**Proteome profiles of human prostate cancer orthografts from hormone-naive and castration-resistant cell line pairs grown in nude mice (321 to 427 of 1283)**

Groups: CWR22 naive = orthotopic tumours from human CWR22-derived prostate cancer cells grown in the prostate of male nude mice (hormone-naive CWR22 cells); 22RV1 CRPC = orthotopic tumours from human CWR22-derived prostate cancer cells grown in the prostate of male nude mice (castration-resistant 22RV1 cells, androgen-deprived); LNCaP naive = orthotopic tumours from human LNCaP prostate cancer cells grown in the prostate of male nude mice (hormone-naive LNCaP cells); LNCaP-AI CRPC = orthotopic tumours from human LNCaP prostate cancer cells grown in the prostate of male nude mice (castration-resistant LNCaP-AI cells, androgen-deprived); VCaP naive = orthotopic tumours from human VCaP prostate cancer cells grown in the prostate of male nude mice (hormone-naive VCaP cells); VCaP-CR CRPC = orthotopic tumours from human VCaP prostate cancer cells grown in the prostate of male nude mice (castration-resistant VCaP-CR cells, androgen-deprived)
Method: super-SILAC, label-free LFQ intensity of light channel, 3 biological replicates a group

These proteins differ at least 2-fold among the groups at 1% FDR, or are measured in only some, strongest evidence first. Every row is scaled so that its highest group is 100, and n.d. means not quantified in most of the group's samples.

CHPT1 (Cholinephosphotransferase 1): CWR22 naive = 23, 22RV1 CRPC = 9, LNCaP naive = n.d., LNCaP-AI CRPC = 100, VCaP naive = n.d., VCaP-CR CRPC = n.d.
CDC42EP4 (Cdc42 effector protein 4): CWR22 naive = n.d., 22RV1 CRPC = 7, LNCaP naive = 37, LNCaP-AI CRPC = 42, VCaP naive = 100, VCaP-CR CRPC = n.d.
ILVBL (2-hydroxyacyl-CoA lyase 2): CWR22 naive = 60, 22RV1 CRPC = 74, LNCaP naive = 100, LNCaP-AI CRPC = 70, VCaP naive = 31, VCaP-CR CRPC = 25
ATM (Serine-protein kinase ATM): CWR22 naive = 86, 22RV1 CRPC = 58, LNCaP naive = n.d., LNCaP-AI CRPC = 14, VCaP naive = 91, VCaP-CR CRPC = 100
SNX5 (Sorting nexin-5): CWR22 naive = 22, 22RV1 CRPC = 36, LNCaP naive = 42, LNCaP-AI CRPC = 41, VCaP naive = 100, VCaP-CR CRPC = 99
STXBP2 (Syntaxin-binding protein 2): CWR22 naive = 95, 22RV1 CRPC = 59, LNCaP naive = 44, LNCaP-AI CRPC = 100, VCaP naive = 12, VCaP-CR CRPC = 10
SMS (Spermine synthase): CWR22 naive = 27, 22RV1 CRPC = 23, LNCaP naive = 57, LNCaP-AI CRPC = 36, VCaP naive = 97, VCaP-CR CRPC = 100
CDCP1 (CUB domain-containing protein 1): CWR22 naive = 19, 22RV1 CRPC = 67, LNCaP naive = 100, LNCaP-AI CRPC = 95, VCaP naive = 61, VCaP-CR CRPC = 59
LONP1 (Lon protease homolog, mitochondrial): CWR22 naive = 100, 22RV1 CRPC = 80, LNCaP naive = 53, LNCaP-AI CRPC = 64, VCaP naive = 31, VCaP-CR CRPC = 28
PRKCD (Protein kinase C delta type): CWR22 naive = 53, 22RV1 CRPC = 67, LNCaP naive = 22, LNCaP-AI CRPC = 19, VCaP naive = 57, VCaP-CR CRPC = 100
HNRNPA0 (Heterogeneous nuclear ribonucleoprotein A0): CWR22 naive = 28, 22RV1 CRPC = 21, LNCaP naive = 29, LNCaP-AI CRPC = 22, VCaP naive = 74, VCaP-CR CRPC = 100
GFUS (GDP-L-fucose synthase): CWR22 naive = 25, 22RV1 CRPC = 48, LNCaP naive = 60, LNCaP-AI CRPC = 49, VCaP naive = 80, VCaP-CR CRPC = 100
DEGS1 (Sphingolipid delta(4)-desaturase DES1): CWR22 naive = 53, 22RV1 CRPC = 34, LNCaP naive = 100, LNCaP-AI CRPC = 52, VCaP naive = 44, VCaP-CR CRPC = 15
ECPAS (Proteasome adapter and scaffold protein ECM29): CWR22 naive = 37, 22RV1 CRPC = 44, LNCaP naive = 35, LNCaP-AI CRPC = 28, VCaP naive = 100, VCaP-CR CRPC = 83
BDH1 (D-beta-hydroxybutyrate dehydrogenase, mitochondrial): CWR22 naive = 100, 22RV1 CRPC = 57, LNCaP naive = 58, LNCaP-AI CRPC = 19, VCaP naive = 40, VCaP-CR CRPC = 47
CNDP2 (Cytosolic non-specific dipeptidase): CWR22 naive = 36, 22RV1 CRPC = 26, LNCaP naive = 91, LNCaP-AI CRPC = 36, VCaP naive = 91, VCaP-CR CRPC = 100
ANP32A (Acidic leucine-rich nuclear phosphoprotein 32 family member A): CWR22 naive = 22, 22RV1 CRPC = 62, LNCaP naive = 49, LNCaP-AI CRPC = 37, VCaP naive = 78, VCaP-CR CRPC = 100
TASOR (Protein TASOR): CWR22 naive = 20, 22RV1 CRPC = 29, LNCaP naive = 12, LNCaP-AI CRPC = n.d., VCaP naive = 87, VCaP-CR CRPC = 100
PDIA4 (Protein disulfide-isomerase A4): CWR22 naive = 63, 22RV1 CRPC = 93, LNCaP naive = 52, LNCaP-AI CRPC = 100, VCaP naive = 51, VCaP-CR CRPC = 26
MDN1 (Midasin): CWR22 naive = 35, 22RV1 CRPC = 89, LNCaP naive = 21, LNCaP-AI CRPC = 42, VCaP naive = 96, VCaP-CR CRPC = 100
AK2 (Adenylate kinase 2, mitochondrial): CWR22 naive = 46, 22RV1 CRPC = 43, LNCaP naive = 62, LNCaP-AI CRPC = 100, VCaP naive = 21, VCaP-CR CRPC = 10
GAA (Lysosomal alpha-glucosidase): CWR22 naive = 84, 22RV1 CRPC = 100, LNCaP naive = 70, LNCaP-AI CRPC = 62, VCaP naive = 14, VCaP-CR CRPC = 48
PLIN2 (Perilipin-2): CWR22 naive = 83, 22RV1 CRPC = 100, LNCaP naive = 18, LNCaP-AI CRPC = 15, VCaP naive = 72, VCaP-CR CRPC = 46
ITPRID2 (Protein ITPRID2): CWR22 naive = 40, 22RV1 CRPC = 19, LNCaP naive = 100, LNCaP-AI CRPC = 91, VCaP naive = 31, VCaP-CR CRPC = 32
SHPK (Sedoheptulokinase): CWR22 naive = 21, 22RV1 CRPC = 24, LNCaP naive = 34, LNCaP-AI CRPC = 35, VCaP naive = 100, VCaP-CR CRPC = 81
CPOX (Oxygen-dependent coproporphyrinogen-III oxidase, mitochondrial): CWR22 naive = 100, 22RV1 CRPC = 97, LNCaP naive = 42, LNCaP-AI CRPC = 59, VCaP naive = 23, VCaP-CR CRPC = 34
NCEH1 (Neutral cholesterol ester hydrolase 1): CWR22 naive = 23, 22RV1 CRPC = 18, LNCaP naive = 35, LNCaP-AI CRPC = 100, VCaP naive = 22, VCaP-CR CRPC = 11
TUFM (Elongation factor Tu, mitochondrial): CWR22 naive = 85, 22RV1 CRPC = 100, LNCaP naive = 64, LNCaP-AI CRPC = 75, VCaP naive = 26, VCaP-CR CRPC = 29
MEN1 (Menin): CWR22 naive = n.d., 22RV1 CRPC = 10, LNCaP naive = 26, LNCaP-AI CRPC = 24, VCaP naive = 100, VCaP-CR CRPC = 83
DIS3 (Exosome complex exonuclease RRP44): CWR22 naive = 100, 22RV1 CRPC = 74, LNCaP naive = 20, LNCaP-AI CRPC = 21, VCaP naive = 46, VCaP-CR CRPC = 37
NIPSNAP3A (Protein NipSnap homolog 3A): CWR22 naive = 89, 22RV1 CRPC = 89, LNCaP naive = 83, LNCaP-AI CRPC = 100, VCaP naive = 26, VCaP-CR CRPC = 24
NTMT1 (N-terminal Xaa-Pro-Lys N-methyltransferase 1): CWR22 naive = 15, 22RV1 CRPC = 34, LNCaP naive = 100, LNCaP-AI CRPC = 66, VCaP naive = 19, VCaP-CR CRPC = 14
DUSP3 (Dual specificity protein phosphatase 3): CWR22 naive = 62, 22RV1 CRPC = 58, LNCaP naive = 80, LNCaP-AI CRPC = 100, VCaP naive = 17, VCaP-CR CRPC = 25
ADSS1 (Adenylosuccinate synthetase isozyme 1): CWR22 naive = 100, 22RV1 CRPC = 53, LNCaP naive = 27, LNCaP-AI CRPC = 13, VCaP naive = 27, VCaP-CR CRPC = 24
PON2 (Serum paraoxonase/arylesterase 2): CWR22 naive = 55, 22RV1 CRPC = 76, LNCaP naive = 43, LNCaP-AI CRPC = 100, VCaP naive = 24, VCaP-CR CRPC = 17
RMDN3 (Regulator of microtubule dynamics protein 3): CWR22 naive = 65, 22RV1 CRPC = 65, LNCaP naive = 86, LNCaP-AI CRPC = 100, VCaP naive = 27, VCaP-CR CRPC = 23
SIN3A (Paired amphipathic helix protein Sin3a): CWR22 naive = 33, 22RV1 CRPC = 16, LNCaP naive = 25, LNCaP-AI CRPC = 14, VCaP naive = 95, VCaP-CR CRPC = 100
IFRD1 (Interferon-related developmental regulator 1): CWR22 naive = n.d., 22RV1 CRPC = 13, LNCaP naive = n.d., LNCaP-AI CRPC = n.d., VCaP naive = 100, VCaP-CR CRPC = 81
SSB (Lupus La protein): CWR22 naive = 26, 22RV1 CRPC = 33, LNCaP naive = 57, LNCaP-AI CRPC = 55, VCaP naive = 81, VCaP-CR CRPC = 100
H1-2 (Histone H1.2): CWR22 naive = 23, 22RV1 CRPC = 12, LNCaP naive = 72, LNCaP-AI CRPC = 29, VCaP naive = 78, VCaP-CR CRPC = 100
PNKP (Bifunctional polynucleotide phosphatase/kinase): CWR22 naive = 74, 22RV1 CRPC = 42, LNCaP naive = 17, LNCaP-AI CRPC = 26, VCaP naive = 89, VCaP-CR CRPC = 100
ELMOD2 (ELMO domain-containing protein 2): CWR22 naive = 67, 22RV1 CRPC = 100, LNCaP naive = 59, LNCaP-AI CRPC = 51, VCaP naive = 22, VCaP-CR CRPC = 13
SIL1 (Nucleotide exchange factor SIL1): CWR22 naive = 19, 22RV1 CRPC = 18, LNCaP naive = 51, LNCaP-AI CRPC = 100, VCaP naive = 22, VCaP-CR CRPC = 26
HSPG2 (Basement membrane-specific heparan sulfate proteoglycan core protein): CWR22 naive = n.d., 22RV1 CRPC = 18, LNCaP naive = 15, LNCaP-AI CRPC = 41, VCaP naive = 100, VCaP-CR CRPC = 20
ACY1 (Aminoacylase-1): CWR22 naive = 33, 22RV1 CRPC = 19, LNCaP naive = 54, LNCaP-AI CRPC = 100, VCaP naive = 49, VCaP-CR CRPC = 61
NNT (NAD(P) transhydrogenase, mitochondrial): CWR22 naive = 100, 22RV1 CRPC = 53, LNCaP naive = n.d., LNCaP-AI CRPC = n.d., VCaP naive = 29, VCaP-CR CRPC = 38
PDK1 ([Pyruvate dehydrogenase (acetyl-transferring)] kinase isozyme 1, mitochondrial): CWR22 naive = 27, 22RV1 CRPC = 17, LNCaP naive = 12, LNCaP-AI CRPC = 44, VCaP naive = 100, VCaP-CR CRPC = 65
GTF3C4 (General transcription factor 3C polypeptide 4): CWR22 naive = 64, 22RV1 CRPC = 58, LNCaP naive = 17, LNCaP-AI CRPC = 27, VCaP naive = 99, VCaP-CR CRPC = 100
BIN1 (Myc box-dependent-interacting protein 1): CWR22 naive = n.d., 22RV1 CRPC = 11, LNCaP naive = 100, LNCaP-AI CRPC = 81, VCaP naive = 36, VCaP-CR CRPC = 45
HEXB (Beta-hexosaminidase subunit beta): CWR22 naive = 42, 22RV1 CRPC = 41, LNCaP naive = 100, LNCaP-AI CRPC = 87, VCaP naive = 26, VCaP-CR CRPC = 23
HK2 (Hexokinase-2): CWR22 naive = 100, 22RV1 CRPC = 21, LNCaP naive = 38, LNCaP-AI CRPC = 28, VCaP naive = 35, VCaP-CR CRPC = 16
NAALADL2 (Inactive N-acetylated-alpha-linked acidic dipeptidase-like protein 2): CWR22 naive = 26, 22RV1 CRPC = 30, LNCaP naive = 17, LNCaP-AI CRPC = 81, VCaP naive = 46, VCaP-CR CRPC = 100
NAA25 (N-alpha-acetyltransferase 25, NatB auxiliary subunit): CWR22 naive = 74, 22RV1 CRPC = 76, LNCaP naive = 28, LNCaP-AI CRPC = 24, VCaP naive = 76, VCaP-CR CRPC = 100
EPS15 (Epidermal growth factor receptor substrate 15): CWR22 naive = 63, 22RV1 CRPC = 26, LNCaP naive = 76, LNCaP-AI CRPC = 50, VCaP naive = 100, VCaP-CR CRPC = 99
SYNGR2 (Synaptogyrin-2): CWR22 naive = 36, 22RV1 CRPC = 22, LNCaP naive = 46, LNCaP-AI CRPC = 28, VCaP naive = 100, VCaP-CR CRPC = 71
RIDA (2-iminobutanoate/2-iminopropanoate deaminase): CWR22 naive = 12, 22RV1 CRPC = 33, LNCaP naive = 31, LNCaP-AI CRPC = 100, VCaP naive = 16, VCaP-CR CRPC = 27
KDM3B (Lysine-specific demethylase 3B): CWR22 naive = 17, 22RV1 CRPC = n.d., LNCaP naive = 31, LNCaP-AI CRPC = 26, VCaP naive = 100, VCaP-CR CRPC = 83
ACSM3 (Acyl-coenzyme A synthetase ACSM3, mitochondrial): CWR22 naive = 31, 22RV1 CRPC = 29, LNCaP naive = 17, LNCaP-AI CRPC = 13, VCaP naive = 97, VCaP-CR CRPC = 100
ZNF302 (Zinc finger protein 302): CWR22 naive = n.d., 22RV1 CRPC = 24, LNCaP naive = n.d., LNCaP-AI CRPC = 17, VCaP naive = 100, VCaP-CR CRPC = n.d.
DOHH (Deoxyhypusine hydroxylase): CWR22 naive = 57, 22RV1 CRPC = 67, LNCaP naive = 100, LNCaP-AI CRPC = 63, VCaP naive = 18, VCaP-CR CRPC = 18
LRRC40 (Leucine-rich repeat-containing protein 40): CWR22 naive = 87, 22RV1 CRPC = 46, LNCaP naive = 33, LNCaP-AI CRPC = 20, VCaP naive = 100, VCaP-CR CRPC = 98
FLNA (Filamin-A): CWR22 naive = 49, 22RV1 CRPC = 84, LNCaP naive = 100, LNCaP-AI CRPC = 85, VCaP naive = 27, VCaP-CR CRPC = 33
DHFR (Dihydrofolate reductase): CWR22 naive = 27, 22RV1 CRPC = 46, LNCaP naive = 100, LNCaP-AI CRPC = 60, VCaP naive = 28, VCaP-CR CRPC = 21
RARS2 (Probable arginine--tRNA ligase, mitochondrial): CWR22 naive = 52, 22RV1 CRPC = 100, LNCaP naive = 19, LNCaP-AI CRPC = 20, VCaP naive = 83, VCaP-CR CRPC = 66
KIF13B (Kinesin-like protein KIF13B): CWR22 naive = 34, 22RV1 CRPC = 8, LNCaP naive = n.d., LNCaP-AI CRPC = 7, VCaP naive = 100, VCaP-CR CRPC = 62
EHMT1 (Histone-lysine N-methyltransferase EHMT1): CWR22 naive = 45, 22RV1 CRPC = 23, LNCaP naive = 41, LNCaP-AI CRPC = 25, VCaP naive = 100, VCaP-CR CRPC = 86
PTRH1 (Peptidyl-tRNA hydrolase): CWR22 naive = 17, 22RV1 CRPC = 63, LNCaP naive = 96, LNCaP-AI CRPC = 100, VCaP naive = 53, VCaP-CR CRPC = 50
ANXA5 (Annexin A5): CWR22 naive = 82, 22RV1 CRPC = 82, LNCaP naive = 100, LNCaP-AI CRPC = 71, VCaP naive = 71, VCaP-CR CRPC = 25
CLPB (Mitochondrial disaggregase): CWR22 naive = 100, 22RV1 CRPC = 54, LNCaP naive = 41, LNCaP-AI CRPC = 48, VCaP naive = 21, VCaP-CR CRPC = 22
GTF3C1 (General transcription factor 3C polypeptide 1): CWR22 naive = 87, 22RV1 CRPC = 58, LNCaP naive = 27, LNCaP-AI CRPC = 34, VCaP naive = 100, VCaP-CR CRPC = 80
CYB5B (Cytochrome b5 type B): CWR22 naive = 100, 22RV1 CRPC = 74, LNCaP naive = 83, LNCaP-AI CRPC = 43, VCaP naive = 40, VCaP-CR CRPC = 22
NUCB2 (Nucleobindin-2): CWR22 naive = 39, 22RV1 CRPC = 33, LNCaP naive = 63, LNCaP-AI CRPC = 100, VCaP naive = 37, VCaP-CR CRPC = 27
SET (Protein SET): CWR22 naive = 18, 22RV1 CRPC = 29, LNCaP naive = 69, LNCaP-AI CRPC = 73, VCaP naive = 75, VCaP-CR CRPC = 100
KPNA2 (Importin subunit alpha-1): CWR22 naive = 38, 22RV1 CRPC = 45, LNCaP naive = 84, LNCaP-AI CRPC = 100, VCaP naive = 27, VCaP-CR CRPC = 20
USP54 (Ubiquitin carboxyl-terminal hydrolase 54): CWR22 naive = 47, 22RV1 CRPC = 19, LNCaP naive = 40, LNCaP-AI CRPC = 100, VCaP naive = 15, VCaP-CR CRPC = 27
FDXR (NADPH:adrenodoxin oxidoreductase, mitochondrial): CWR22 naive = 32, 22RV1 CRPC = 25, LNCaP naive = 55, LNCaP-AI CRPC = 100, VCaP naive = 35, VCaP-CR CRPC = 26
HMGN5 (High mobility group nucleosome-binding domain-containing protein 5): CWR22 naive = 100, 22RV1 CRPC = 10, LNCaP naive = 12, LNCaP-AI CRPC = 84, VCaP naive = n.d., VCaP-CR CRPC = n.d.
CYB5R1 (NADH-cytochrome b5 reductase 1): CWR22 naive = 52, 22RV1 CRPC = 77, LNCaP naive = 100, LNCaP-AI CRPC = 97, VCaP naive = 28, VCaP-CR CRPC = 37
MTHFD2 (Bifunctional methylenetetrahydrofolate dehydrogenase/cyclohydrolase, mitochondrial): CWR22 naive = 38, 22RV1 CRPC = 42, LNCaP naive = 62, LNCaP-AI CRPC = 100, VCaP naive = 37, VCaP-CR CRPC = 21
LTA4H (Leukotriene A-4 hydrolase): CWR22 naive = 26, 22RV1 CRPC = 49, LNCaP naive = 18, LNCaP-AI CRPC = 17, VCaP naive = 51, VCaP-CR CRPC = 100
CBS (Cystathionine beta-synthase): CWR22 naive = 23, 22RV1 CRPC = 30, LNCaP naive = 57, LNCaP-AI CRPC = 36, VCaP naive = 89, VCaP-CR CRPC = 100
TCAF1 (TRPM8 channel-associated factor 1): CWR22 naive = 8, 22RV1 CRPC = 47, LNCaP naive = 62, LNCaP-AI CRPC = 26, VCaP naive = 100, VCaP-CR CRPC = 63
ECI2 (Enoyl-CoA delta isomerase 2): CWR22 naive = 100, 22RV1 CRPC = 91, LNCaP naive = 62, LNCaP-AI CRPC = 65, VCaP naive = 31, VCaP-CR CRPC = 30
PEX11B (Peroxisomal membrane protein 11B): CWR22 naive = 100, 22RV1 CRPC = 83, LNCaP naive = 32, LNCaP-AI CRPC = 17, VCaP naive = 38, VCaP-CR CRPC = 29
HMGCL (Hydroxymethylglutaryl-CoA lyase, mitochondrial): CWR22 naive = 98, 22RV1 CRPC = 100, LNCaP naive = 32, LNCaP-AI CRPC = 47, VCaP naive = 26, VCaP-CR CRPC = 37
OAS3 (2'-5'-oligoadenylate synthase 3): CWR22 naive = 12, 22RV1 CRPC = 7, LNCaP naive = 8, LNCaP-AI CRPC = 15, VCaP naive = 100, VCaP-CR CRPC = 54
PXMP2 (Peroxisomal membrane protein 2): CWR22 naive = 100, 22RV1 CRPC = 52, LNCaP naive = n.d., LNCaP-AI CRPC = 15, VCaP naive = 11, VCaP-CR CRPC = n.d.
NUBP2 (Cytosolic Fe-S cluster assembly factor NUBP2): CWR22 naive = 100, 22RV1 CRPC = 83, LNCaP naive = 90, LNCaP-AI CRPC = 38, VCaP naive = 17, VCaP-CR CRPC = 26
TPI1 (Triosephosphate isomerase): CWR22 naive = 61, 22RV1 CRPC = 80, LNCaP naive = 43, LNCaP-AI CRPC = 19, VCaP naive = 100, VCaP-CR CRPC = 94
TACC1 (Transforming acidic coiled-coil-containing protein 1): CWR22 naive = 19, 22RV1 CRPC = 14, LNCaP naive = 49, LNCaP-AI CRPC = 41, VCaP naive = 100, VCaP-CR CRPC = 41
CORO1B (Coronin-1B): CWR22 naive = 100, 22RV1 CRPC = 27, LNCaP naive = 37, LNCaP-AI CRPC = 30, VCaP naive = 78, VCaP-CR CRPC = 86
ALCAM (CD166 antigen): CWR22 naive = 100, 22RV1 CRPC = 14, LNCaP naive = n.d., LNCaP-AI CRPC = n.d., VCaP naive = n.d., VCaP-CR CRPC = n.d.
ATPAF1 (ATP synthase mitochondrial F1 complex assembly factor 1): CWR22 naive = 100, 22RV1 CRPC = 59, LNCaP naive = 36, LNCaP-AI CRPC = 60, VCaP naive = 21, VCaP-CR CRPC = 18
CPNE1 (Copine-1): CWR22 naive = 22, 22RV1 CRPC = 37, LNCaP naive = 20, LNCaP-AI CRPC = 38, VCaP naive = 100, VCaP-CR CRPC = 84
LRPAP1 (Alpha-2-macroglobulin receptor-associated protein): CWR22 naive = 14, 22RV1 CRPC = 23, LNCaP naive = 61, LNCaP-AI CRPC = 100, VCaP naive = 44, VCaP-CR CRPC = 39
GNPDA2 (Glucosamine-6-phosphate deaminase 2): CWR22 naive = 23, 22RV1 CRPC = 18, LNCaP naive = 64, LNCaP-AI CRPC = 100, VCaP naive = 75, VCaP-CR CRPC = 55
PMVK (Phosphomevalonate kinase): CWR22 naive = 25, 22RV1 CRPC = 50, LNCaP naive = 39, LNCaP-AI CRPC = 38, VCaP naive = 100, VCaP-CR CRPC = 88
DDX52 (Probable ATP-dependent RNA helicase DDX52): CWR22 naive = 35, 22RV1 CRPC = 42, LNCaP naive = 26, LNCaP-AI CRPC = 17, VCaP naive = 100, VCaP-CR CRPC = 90
ECHS1 (Enoyl-CoA hydratase, mitochondrial): CWR22 naive = 91, 22RV1 CRPC = 90, LNCaP naive = 83, LNCaP-AI CRPC = 100, VCaP naive = 21, VCaP-CR CRPC = 26
ATP2B1 (Plasma membrane calcium-transporting ATPase 1): CWR22 naive = n.d., 22RV1 CRPC = 22, LNCaP naive = n.d., LNCaP-AI CRPC = 100, VCaP naive = 18, VCaP-CR CRPC = 10
ACLY (ATP-citrate synthase): CWR22 naive = 61, 22RV1 CRPC = 100, LNCaP naive = 45, LNCaP-AI CRPC = 36, VCaP naive = 38, VCaP-CR CRPC = 22
SUMF2 (Inactive C-alpha-formylglycine-generating enzyme 2): CWR22 naive = 100, 22RV1 CRPC = 84, LNCaP naive = 49, LNCaP-AI CRPC = 64, VCaP naive = 30, VCaP-CR CRPC = 21
NSUN2 (RNA cytosine C(5)-methyltransferase NSUN2): CWR22 naive = 19, 22RV1 CRPC = 38, LNCaP naive = 57, LNCaP-AI CRPC = 27, VCaP naive = 74, VCaP-CR CRPC = 100
HDDC2 (5'-deoxynucleotidase HDDC2): CWR22 naive = 20, 22RV1 CRPC = 24, LNCaP naive = 24, LNCaP-AI CRPC = 17, VCaP naive = 100, VCaP-CR CRPC = 84
BCKDHA (2-oxoisovalerate dehydrogenase subunit alpha, mitochondrial): CWR22 naive = 91, 22RV1 CRPC = 39, LNCaP naive = 16, LNCaP-AI CRPC = 24, VCaP naive = 100, VCaP-CR CRPC = 72
BROX (BRO1 domain-containing protein BROX): CWR22 naive = 85, 22RV1 CRPC = 91, LNCaP naive = 57, LNCaP-AI CRPC = 100, VCaP naive = 15, VCaP-CR CRPC = 17
FASN (Fatty acid synthase): CWR22 naive = 100, 22RV1 CRPC = 29, LNCaP naive = 28, LNCaP-AI CRPC = 40, VCaP naive = 53, VCaP-CR CRPC = 39